## Mouse lung lipids across the course of Mycobacterium tuberculosis infection, positive-mode LC-MS

Female BALB/c mice were infected by aerosol with Mycobacterium tuberculosis H37Rv, and their whole lungs were compared with lungs from uninfected controls at four and twelve weeks after infection. Lipids were extracted with methanol and methyl-tert-butyl ether and measured by reversed-phase liquid chromatography with high-resolution positive-mode mass spectrometry. In the chronic phase of murine tuberculosis, the lungs fill with granulomatous lesions rich in macrophages, many of them lipid-laden (foamy).

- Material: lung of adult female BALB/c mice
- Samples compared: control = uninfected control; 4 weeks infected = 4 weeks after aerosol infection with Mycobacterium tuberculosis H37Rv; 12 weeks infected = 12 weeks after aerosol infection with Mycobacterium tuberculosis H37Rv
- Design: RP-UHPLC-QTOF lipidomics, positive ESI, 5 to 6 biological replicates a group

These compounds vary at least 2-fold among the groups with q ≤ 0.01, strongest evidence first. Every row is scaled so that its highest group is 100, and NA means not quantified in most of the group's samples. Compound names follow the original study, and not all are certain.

Name,control,4 weeks infected,12 weeks infected
CE 22:6,14,17,100
CE 18:2,13,16,100
PI 18:1_20:4,23,74,100
PI 20:4_18:1,23,74,100
PC O-36:3,14,100,59
PI 16:0_22:5,29,78,100
PI 22:5_16:0,29,79,100
PG 20:4_22:6,25,48,100
PI 16:0_20:4,30,81,100
BMP 20:4_22:6,22,40,100
PC O-36:4,36,70,100
PI 18:0_20:4,40,89,100
PC 36:5,29,56,100
HexCer 18:1;O2/16:0,36,100,93
PI 18:0_18:2,39,100,81
PI 16:0_22:6,41,93,100
TG 18:2_18:2_16:0,100,79,28
TG 16:0_18:1_18:3,100,79,28
TG 18:1_16:2_18:1,100,79,28
TG 18:2_18:1_16:1,100,79,28
TG 18:2_16:0_18:2,100,79,28
TG 18:2_16:1_18:1,100,79,28
TG 16:0_20:3_16:1,100,79,28
TG 16:0_18:2_18:2,100,79,28
TG 16:0_18:3_18:1,100,79,28
Cer 18:0;O2/16:0,39,76,100
TG 16:0_16:1_20:3,100,79,29
TG 16:1_18:1_18:2,100,79,29
PI 18:0_22:6,46,89,100
TG 18:2_18:3_18:0,100,78,37
TG 18:1_18:2_18:2,100,78,37
TG 18:1_18:1_18:3,100,78,37
TG 18:2_18:0_18:3,100,78,37
PC 16:0_22:4,42,64,100
TG 18:1_18:4_18:1,100,77,39
TG 18:2_18:1_18:2,100,78,38
TG 18:1_14:0_22:5,100,77,40
TG 18:2_18:2_18:1,100,78,38
TG 18:1_18:1_18:4,100,77,40
TG 18:1_16:0_20:3,100,82,39
TG 18:1_18:1_18:2,100,82,39
TG 18:2_18:2_18:0,100,82,39
TG 18:2_20:2_16:0 or TG 18:1_18:2_18:1,100,82,39
TG 18:1_20:3_16:0,100,82,39
TG 18:2_18:0_18:2 or TG 18:1_18:0_18:3,100,82,39
TG 18:2_18:3_18:1,100,77,40
TG 16:0_20:2_16:1,100,81,33
TG 18:3_22:3_14:0,100,76,40
TG 16:0_18:1_18:2,100,81,33
TG 18:1_18:2_18:3,100,77,40
TG 18:1_18:1_16:1,100,81,33
TG 16:0_20:3_16:0 or TG 16:0_16:0_20:3,100,81,33
TG 16:0_18:3_18:0 or TG 16:0_18:2_18:1,100,81,33
TG 18:2_16:0_18:1,100,81,33
TG 18:1_16:0_18:2,100,82,34
TG 18:1_18:2_16:0 or TG 18:1_16:1_18:1,100,82,34
TG 18:3_18:1_18:2,100,77,41
TG 18:3_16:0_20:3,100,77,41
TG 18:2_18:2_18:2,100,77,41
PC 16:0_20:4,46,64,100
TG 18:0_16:1_18:2,100,80,35
MG 20:4,76,100,29
PC O-34:2,43,100,92
TG 18:2_18:2_18:3,100,75,43
DG 18:2_18:2,100,61,36
TG 18:3_18:2_18:2,100,75,43
TG 18:2_18:3_18:2,100,74,43
TG 16:1_18:2_18:2,100,94,32
TG 18:3_18:3_18:1,100,75,44
TG 16:0_18:2_22:6,100,86,46
PC O-40:7,48,87,100
TG 18:2_18:1_18:4,100,75,44
PI 18:0_22:5,42,100,78
PC 30:1,44,62,100
TG 16:0_18:2_18:3,100,97,34
DG 18:1_18:3,100,64,44
PG 18:1_22:6,47,67,100
BMP 18:1_22:6,47,67,100
TG 20:4_16:0_16:1,100,72,40
TG 16:1_16:1_20:3,100,73,40
TG 18:2_16:0_18:3,100,73,41
TG 16:0_18:4_18:1,100,72,41
TG 16:1_18:1_18:3,100,72,40
CAR 20:4,35,75,100
TG 18:2_16:1_18:2,100,72,41
TG 18:2_18:1_16:2,100,73,41
TG 18:3_16:0_18:2,100,72,41
TG 18:3_18:1_16:1,100,73,42
TG 16:0_16:1_20:4,100,73,42
PG 20:4_20:4,43,100,85
PC 42:10,47,62,100
PC 32:3,49,51,100
PC 18:2_14:0,37,80,100
FA 22:4,47,67,100
LPC 20:5,48,100,40
FA 14:0,48,100,100
PG 22:6_22:6,36,57,100
LPC 22:5,42,100,36
MG 20:3,39,72,100
CAR 12:0,43,87,100
TG 18:2_18:4_16:0,100,86,41
BMP 22:6_22:6,38,59,100
CAR 16:1,41,74,100
CAR 14:1,43,75,100
FA 15:0,46,94,100
TG 14:0_18:2_18:2,98,100,41
TG 18:2_16:1_16:1,98,100,41
TG 18:3_16:0_16:1,97,100,41
TG 16:1_16:2_18:1,98,100,41
TG 18:2_14:1_18:1,98,100,41
TG 18:2_16:0_16:2,98,100,41
TG 18:1_16:2_16:1,98,100,41
TG 18:2_14:0_18:2,98,100,41
TG 14:0_18:1_18:3,98,100,41
TG 16:1_16:0_18:3,98,100,42
TG 16:1_18:3_18:2,100,78,48
FA 20:5,64,100,41
FA 13:0,36,100,89
TG 12:0_14:0_6:0,100,83,48
CAR 6:0,43,100,96
PG 18:2_22:6,46,72,100
FA 12:2;O,49,74,100
BMP 18:2_22:6,46,72,100
PG 22:6_18:2,46,73,100
TG 16:1_16:0_18:2,96,100,42
CAR 4:0,41,100,95
TG 16:0_16:0_18:3,100,99,45
TG 18:1_14:0_18:2 or TG 16:0_18:3_16:0,100,100,44
TG 16:1_16:1_18:1,97,100,44
TG 16:0_16:1_18:2,96,100,43
TG 16:1_18:1_16:1 or TG 18:2_14:0_18:1 or TG 18:2_16:0_16:1,100,100,45
TG 18:1_16:2_16:0 or TG 18:2_18:1_14:0,100,100,45

Cholesteryl esters (CE 22:6, CE 18:2) rise sharply by twelve weeks, and several arachidonate- and docosahexaenoate-containing phosphatidylinositols rise and peak at twelve weeks. Bis(monoacylglycero)phosphate, a late-endosome and lysosome lipid, follows the same pattern, consistent with macrophage accumulation and foam-cell formation. Many triacylglycerols instead fall to about a quarter of control levels by twelve weeks. Because infected lungs carry a growing immune infiltrate, these shifts partly reflect changing cell composition.